# Proteome of mouse EPP2 pancreatic cancer cells lacking Ctu1 or Elp3, with and without rapamycin [1-70 of 851]

Mouse EPP2 pancreatic cancer cells carrying doxycycline-inducible Cas9 were edited to remove Ctu1 or Elp3, or given a control guide, and then treated for 40 hours with the mTORC1 inhibitor rapamycin or with solvent (DMSO). Elp3 is the catalytic subunit of the Elongator complex and Ctu1 is a tRNA thiouridylase. Together they modify uridine at the wobble position 34 of certain tRNAs, which helps decode AAA, CAA and GAA codons efficiently. mTORC1 is the central kinase driving protein synthesis and cell growth, so the design probes how these tRNA modifications and mTORC1 signalling jointly shape the proteome.

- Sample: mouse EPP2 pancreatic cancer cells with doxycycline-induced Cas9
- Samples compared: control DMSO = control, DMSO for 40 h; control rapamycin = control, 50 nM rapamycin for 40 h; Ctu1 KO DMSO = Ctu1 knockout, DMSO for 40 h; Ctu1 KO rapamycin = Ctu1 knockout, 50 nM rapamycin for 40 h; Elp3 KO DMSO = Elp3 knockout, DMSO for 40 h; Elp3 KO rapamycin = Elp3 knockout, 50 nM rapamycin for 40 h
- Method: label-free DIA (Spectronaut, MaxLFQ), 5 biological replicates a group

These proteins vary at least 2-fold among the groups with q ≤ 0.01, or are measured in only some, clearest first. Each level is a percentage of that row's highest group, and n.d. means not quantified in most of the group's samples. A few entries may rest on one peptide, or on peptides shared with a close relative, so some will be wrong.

Elongator complex protein 3 (Elp3): control DMSO = 89, control rapamycin = 91, Ctu1 KO DMSO = 97, Ctu1 KO rapamycin = 100, Elp3 KO DMSO = 12, Elp3 KO rapamycin = 13; Fibulin-2 (Fbln2): control DMSO = 6, control rapamycin = 34, Ctu1 KO DMSO = 16, Ctu1 KO rapamycin = 100, Elp3 KO DMSO = 17, Elp3 KO rapamycin = 88; Annexin A8 (Anxa8): control DMSO = 6, control rapamycin = 18, Ctu1 KO DMSO = 29, Ctu1 KO rapamycin = 88, Elp3 KO DMSO = 39, Elp3 KO rapamycin = 100; Mitochondrial 10-formyltetrahydrofolate dehydrogenase (Aldh1l2): control DMSO = 15, control rapamycin = 12, Ctu1 KO DMSO = 52, Ctu1 KO rapamycin = 90, Elp3 KO DMSO = 100, Elp3 KO rapamycin = 100; Leucine-rich repeat-containing protein 58 (Lrrc58): control DMSO = 72, control rapamycin = 100, Ctu1 KO DMSO = 40, Ctu1 KO rapamycin = 9, Elp3 KO DMSO = 20, Elp3 KO rapamycin = 9; Proliferation marker protein Ki-67 (Mki67): control DMSO = 100, control rapamycin = 59, Ctu1 KO DMSO = 57, Ctu1 KO rapamycin = 23, Elp3 KO DMSO = 42, Elp3 KO rapamycin = 20; Influenza virus NS1A-binding protein homolog (Ivns1abp): control DMSO = 100, control rapamycin = 56, Ctu1 KO DMSO = 62, Ctu1 KO rapamycin = 31, Elp3 KO DMSO = 35, Elp3 KO rapamycin = 18; Collagen alpha-1(XVIII) chain (Col18a1): control DMSO = 17, control rapamycin = 32, Ctu1 KO DMSO = 43, Ctu1 KO rapamycin = 56, Elp3 KO DMSO = 100, Elp3 KO rapamycin = 95; Retinol dehydrogenase 10 (Rdh10): control DMSO = 22, control rapamycin = 48, Ctu1 KO DMSO = 30, Ctu1 KO rapamycin = 84, Elp3 KO DMSO = 37, Elp3 KO rapamycin = 100; All-trans-retinol dehydrogenase [NAD(+)] ADH7 (Adh7): control DMSO = 20, control rapamycin = 13, Ctu1 KO DMSO = 83, Ctu1 KO rapamycin = 66, Elp3 KO DMSO = 100, Elp3 KO rapamycin = 65; Synaptopodin (Synpo): control DMSO = 9, control rapamycin = 35, Ctu1 KO DMSO = 25, Ctu1 KO rapamycin = 100, Elp3 KO DMSO = 26, Elp3 KO rapamycin = 97; Cystathionine gamma-lyase (Cth): control DMSO = 25, control rapamycin = 16, Ctu1 KO DMSO = 58, Ctu1 KO rapamycin = 73, Elp3 KO DMSO = 100, Elp3 KO rapamycin = 73; UDP-glucuronosyltransferase 1A7 (Ugt1a7): control DMSO = 15, control rapamycin = 21, Ctu1 KO DMSO = 44, Ctu1 KO rapamycin = 93, Elp3 KO DMSO = 77, Elp3 KO rapamycin = 100; Galectin-7 (Lgals7): control DMSO = 19, control rapamycin = 43, Ctu1 KO DMSO = 34, Ctu1 KO rapamycin = 61, Elp3 KO DMSO = 59, Elp3 KO rapamycin = 100; Acyl-coenzyme A thioesterase 2, mitochondrial (Acot2): control DMSO = 20, control rapamycin = 16, Ctu1 KO DMSO = 40, Ctu1 KO rapamycin = 78, Elp3 KO DMSO = 92, Elp3 KO rapamycin = 100; UDP-glucose glycoprotein glucosyltransferase 2 (Uggt2): control DMSO = 24, control rapamycin = 49, Ctu1 KO DMSO = 45, Ctu1 KO rapamycin = 100, Elp3 KO DMSO = 47, Elp3 KO rapamycin = 93; Eukaryotic initiation factor 4A-II (Eif4a2): control DMSO = 22, control rapamycin = 35, Ctu1 KO DMSO = 37, Ctu1 KO rapamycin = 85, Elp3 KO DMSO = 58, Elp3 KO rapamycin = 100; Elongator complex protein 2 (Elp2): control DMSO = 89, control rapamycin = 100, Ctu1 KO DMSO = 96, Ctu1 KO rapamycin = 96, Elp3 KO DMSO = 36, Elp3 KO rapamycin = 28; REST corepressor 2 (Rcor2): control DMSO = 100, control rapamycin = 61, Ctu1 KO DMSO = 73, Ctu1 KO rapamycin = 24, Elp3 KO DMSO = 65, Elp3 KO rapamycin = 22; Thymidine kinase, cytosolic (Tk1): control DMSO = 100, control rapamycin = 90, Ctu1 KO DMSO = 90, Ctu1 KO rapamycin = 33, Elp3 KO DMSO = 67, Elp3 KO rapamycin = 24.
Suppressor APC domain-containing protein 2 (Sapcd2): control DMSO = 100, control rapamycin = 72, Ctu1 KO DMSO = 70, Ctu1 KO rapamycin = 26, Elp3 KO DMSO = 57, Elp3 KO rapamycin = 19; 3-ketodihydrosphingosine reductase (Kdsr): control DMSO = 27, control rapamycin = 55, Ctu1 KO DMSO = 29, Ctu1 KO rapamycin = 84, Elp3 KO DMSO = 38, Elp3 KO rapamycin = 100; Phosphoserine phosphatase (Psph): control DMSO = 39, control rapamycin = 23, Ctu1 KO DMSO = 75, Ctu1 KO rapamycin = 85, Elp3 KO DMSO = 100, Elp3 KO rapamycin = 81; Proprotein convertase subtilisin/kexin type 9 (Pcsk9): control DMSO = 100, control rapamycin = 80, Ctu1 KO DMSO = 71, Ctu1 KO rapamycin = 24, Elp3 KO DMSO = 54, Elp3 KO rapamycin = 24; BTB/POZ domain-containing protein KCTD12 (Kctd12): control DMSO = 21, control rapamycin = 56, Ctu1 KO DMSO = 41, Ctu1 KO rapamycin = 63, Elp3 KO DMSO = 74, Elp3 KO rapamycin = 100; Caveolin-1 (Cav1): control DMSO = 22, control rapamycin = 31, Ctu1 KO DMSO = 50, Ctu1 KO rapamycin = 88, Elp3 KO DMSO = 56, Elp3 KO rapamycin = 100; Rho GTPase-activating protein 6 (Arhgap6): control DMSO = 25, control rapamycin = 47, Ctu1 KO DMSO = 30, Ctu1 KO rapamycin = 83, Elp3 KO DMSO = 44, Elp3 KO rapamycin = 100; Actin, aortic smooth muscle (Acta2): control DMSO = 10, control rapamycin = 36, Ctu1 KO DMSO = 36, Ctu1 KO rapamycin = 100, Elp3 KO DMSO = 40, Elp3 KO rapamycin = 44; Monocarboxylate transporter 4 (Slc16a3): control DMSO = 100, control rapamycin = 42, Ctu1 KO DMSO = 61, Ctu1 KO rapamycin = 21, Elp3 KO DMSO = 56, Elp3 KO rapamycin = 22; Aldehyde dehydrogenase family 3 member A2 (Aldh3a2): control DMSO = 28, control rapamycin = 36, Ctu1 KO DMSO = 45, Ctu1 KO rapamycin = 92, Elp3 KO DMSO = 58, Elp3 KO rapamycin = 100; Acyl-CoA 6-desaturase (Fads2): control DMSO = 100, control rapamycin = 74, Ctu1 KO DMSO = 77, Ctu1 KO rapamycin = 23, Elp3 KO DMSO = 51, Elp3 KO rapamycin = 19; Uracil-DNA glycosylase (Ung): control DMSO = 100, control rapamycin = 90, Ctu1 KO DMSO = 84, Ctu1 KO rapamycin = 28, Elp3 KO DMSO = 63, Elp3 KO rapamycin = 21; DNA polymerase delta subunit 3 (Pold3): control DMSO = 100, control rapamycin = 80, Ctu1 KO DMSO = 63, Ctu1 KO rapamycin = 37, Elp3 KO DMSO = 52, Elp3 KO rapamycin = 30; Synaptic vesicle membrane protein VAT-1 homolog (Vat1): control DMSO = 26, control rapamycin = 37, Ctu1 KO DMSO = 33, Ctu1 KO rapamycin = 95, Elp3 KO DMSO = 43, Elp3 KO rapamycin = 100; Four and a half LIM domains protein 1 (Fhl1): control DMSO = 17, control rapamycin = 35, Ctu1 KO DMSO = 44, Ctu1 KO rapamycin = 100, Elp3 KO DMSO = 53, Elp3 KO rapamycin = 84; Sphingosine kinase 1 (Sphk1): control DMSO = 21, control rapamycin = 34, Ctu1 KO DMSO = 39, Ctu1 KO rapamycin = 100, Elp3 KO DMSO = 42, Elp3 KO rapamycin = 89; Dynein axonemal assembly factor 9 (Dnaaf9): control DMSO = 27, control rapamycin = 60, Ctu1 KO DMSO = 42, Ctu1 KO rapamycin = 89, Elp3 KO DMSO = 49, Elp3 KO rapamycin = 100; Kinesin-like protein KIF2C (Kif2c): control DMSO = 100, control rapamycin = 81, Ctu1 KO DMSO = 73, Ctu1 KO rapamycin = 40, Elp3 KO DMSO = 65, Elp3 KO rapamycin = 37; N-acetyl-D-glucosamine kinase (Nagk): control DMSO = 13, control rapamycin = 25, Ctu1 KO DMSO = 23, Ctu1 KO rapamycin = 86, Elp3 KO DMSO = 27, Elp3 KO rapamycin = 100; Eukaryotic translation initiation factor 5 (Eif5): control DMSO = 100, control rapamycin = 83, Ctu1 KO DMSO = 73, Ctu1 KO rapamycin = 49, Elp3 KO DMSO = 52, Elp3 KO rapamycin = 33.
Aldo-keto reductase family 1 member A1 (Akr1a1): control DMSO = 34, control rapamycin = 40, Ctu1 KO DMSO = 62, Ctu1 KO rapamycin = 93, Elp3 KO DMSO = 68, Elp3 KO rapamycin = 100; Pyrroline-5-carboxylate reductase 1, mitochondrial (Pycr1): control DMSO = 24, control rapamycin = 30, Ctu1 KO DMSO = 41, Ctu1 KO rapamycin = 100, Elp3 KO DMSO = 56, Elp3 KO rapamycin = 93; Glutaminase liver isoform, mitochondrial (Gls2): control DMSO = 100, control rapamycin = 43, Ctu1 KO DMSO = 59, Ctu1 KO rapamycin = 31, Elp3 KO DMSO = 50, Elp3 KO rapamycin = 27; UDP-N-acetylhexosamine pyrophosphorylase-like protein 1 (Uap1l1): control DMSO = 23, control rapamycin = 38, Ctu1 KO DMSO = 32, Ctu1 KO rapamycin = 95, Elp3 KO DMSO = 45, Elp3 KO rapamycin = 100; Arginase-1 (Arg1): control DMSO = 29, control rapamycin = 50, Ctu1 KO DMSO = 39, Ctu1 KO rapamycin = 80, Elp3 KO DMSO = 51, Elp3 KO rapamycin = 100; RIKEN cDNA 2200002D01 gene (2200002D01Rik): control DMSO = 27, control rapamycin = 59, Ctu1 KO DMSO = 32, Ctu1 KO rapamycin = 100, Elp3 KO DMSO = 40, Elp3 KO rapamycin = 93; Annexin A3 (Anxa3): control DMSO = 33, control rapamycin = 53, Ctu1 KO DMSO = 55, Ctu1 KO rapamycin = 100, Elp3 KO DMSO = 56, Elp3 KO rapamycin = 98; Nurim (Nrm): control DMSO = 100, control rapamycin = 84, Ctu1 KO DMSO = 75, Ctu1 KO rapamycin = 34, Elp3 KO DMSO = 58, Elp3 KO rapamycin = 31; RAS p21 protein activator 1 (Rasa1): control DMSO = 37, control rapamycin = 63, Ctu1 KO DMSO = 46, Ctu1 KO rapamycin = 90, Elp3 KO DMSO = 56, Elp3 KO rapamycin = 100; Xanthine dehydrogenase/oxidase (Xdh): control DMSO = 17, control rapamycin = 19, Ctu1 KO DMSO = 40, Ctu1 KO rapamycin = 73, Elp3 KO DMSO = 81, Elp3 KO rapamycin = 100; Alanine aminotransferase 2 (Gpt2): control DMSO = 38, control rapamycin = 23, Ctu1 KO DMSO = 65, Ctu1 KO rapamycin = 86, Elp3 KO DMSO = 100, Elp3 KO rapamycin = 96; PALM2-AKAP2 fusion protein (Pakap): control DMSO = 28, control rapamycin = 47, Ctu1 KO DMSO = 43, Ctu1 KO rapamycin = 100, Elp3 KO DMSO = 48, Elp3 KO rapamycin = 85; Glutathione peroxidase 1 (Gpx1): control DMSO = 27, control rapamycin = 44, Ctu1 KO DMSO = 53, Ctu1 KO rapamycin = 96, Elp3 KO DMSO = 60, Elp3 KO rapamycin = 100; Cysteine and glycine-rich protein 2 (Csrp2): control DMSO = 34, control rapamycin = 60, Ctu1 KO DMSO = 54, Ctu1 KO rapamycin = 87, Elp3 KO DMSO = 60, Elp3 KO rapamycin = 100; Endonuclease domain-containing 1 protein (Endod1): control DMSO = 23, control rapamycin = 30, Ctu1 KO DMSO = 41, Ctu1 KO rapamycin = 82, Elp3 KO DMSO = 56, Elp3 KO rapamycin = 100; Kinesin-like protein KIF11 (Kif11): control DMSO = 100, control rapamycin = 77, Ctu1 KO DMSO = 74, Ctu1 KO rapamycin = 41, Elp3 KO DMSO = 66, Elp3 KO rapamycin = 38; Oxysterol-binding protein-related protein 6 (Osbpl6): control DMSO = 29, control rapamycin = 48, Ctu1 KO DMSO = 42, Ctu1 KO rapamycin = 89, Elp3 KO DMSO = 48, Elp3 KO rapamycin = 100; Beta-adducin (Add2): control DMSO = 31, control rapamycin = 76, Ctu1 KO DMSO = 36, Ctu1 KO rapamycin = 87, Elp3 KO DMSO = 43, Elp3 KO rapamycin = 100; Ankyrin repeat- and BTB/POZ domain-containing protein 3 (Abtb3): control DMSO = 29, control rapamycin = 52, Ctu1 KO DMSO = 47, Ctu1 KO rapamycin = 88, Elp3 KO DMSO = 60, Elp3 KO rapamycin = 100; Calpastatin (Cast): control DMSO = 37, control rapamycin = 51, Ctu1 KO DMSO = 51, Ctu1 KO rapamycin = 91, Elp3 KO DMSO = 62, Elp3 KO rapamycin = 100.
Asparagine synthetase [glutamine-hydrolyzing] (Asns): control DMSO = 51, control rapamycin = 38, Ctu1 KO DMSO = 84, Ctu1 KO rapamycin = 86, Elp3 KO DMSO = 100, Elp3 KO rapamycin = 87; Abnormal spindle-like microcephaly-associated protein homolog (Aspm): control DMSO = 100, control rapamycin = 70, Ctu1 KO DMSO = 63, Ctu1 KO rapamycin = 38, Elp3 KO DMSO = 54, Elp3 KO rapamycin = 32; Cytoplasmic tRNA 2-thiolation protein 2 (Ctu2): control DMSO = 70, control rapamycin = 70, Ctu1 KO DMSO = 33, Ctu1 KO rapamycin = 30, Elp3 KO DMSO = 98, Elp3 KO rapamycin = 100; Protein CIP2A (Cip2a): control DMSO = 100, control rapamycin = 82, Ctu1 KO DMSO = 74, Ctu1 KO rapamycin = 44, Elp3 KO DMSO = 67, Elp3 KO rapamycin = 39; Adenylate kinase isoenzyme 5 (Ak5): control DMSO = 27, control rapamycin = 90, Ctu1 KO DMSO = 50, Ctu1 KO rapamycin = 100, Elp3 KO DMSO = 48, Elp3 KO rapamycin = 82; Transmembrane and coiled-coil domain protein 3 (Tmcc3): control DMSO = 24, control rapamycin = 44, Ctu1 KO DMSO = 37, Ctu1 KO rapamycin = 87, Elp3 KO DMSO = 40, Elp3 KO rapamycin = 100; AN1-type zinc finger protein 5 (Zfand5): control DMSO = 100, control rapamycin = 73, Ctu1 KO DMSO = 72, Ctu1 KO rapamycin = 35, Elp3 KO DMSO = 65, Elp3 KO rapamycin = 32; Plasminogen activator inhibitor 2, macrophage (Serpinb2): control DMSO = 19, control rapamycin = 30, Ctu1 KO DMSO = 29, Ctu1 KO rapamycin = 90, Elp3 KO DMSO = 45, Elp3 KO rapamycin = 100; Kinesin-like protein KIF22 (Kif22): control DMSO = 100, control rapamycin = 61, Ctu1 KO DMSO = 76, Ctu1 KO rapamycin = 40, Elp3 KO DMSO = 71, Elp3 KO rapamycin = 39; 28S rRNA (uridine-N(3))-methyltransferase (Spout1): control DMSO = 100, control rapamycin = 70, Ctu1 KO DMSO = 79, Ctu1 KO rapamycin = 40, Elp3 KO DMSO = 80, Elp3 KO rapamycin = 48.

Elp3, and its Elongator partner Elp2, are much lower in the Elp3 knockout groups. Loss of either tRNA enzyme raises amino-acid metabolism enzymes that are typical stress-response (ATF4) targets, such as Psph, Cth and Aldh1l2. Rapamycin lowers proliferation markers (Mki67, Tk1) and the sterol-regulated proteins Fads2 and Pcsk9, far more strongly in the Ctu1 and Elp3 knockouts than in controls (where Tk1 barely changes), consistent with reduced mTORC1-driven growth and lipid synthesis.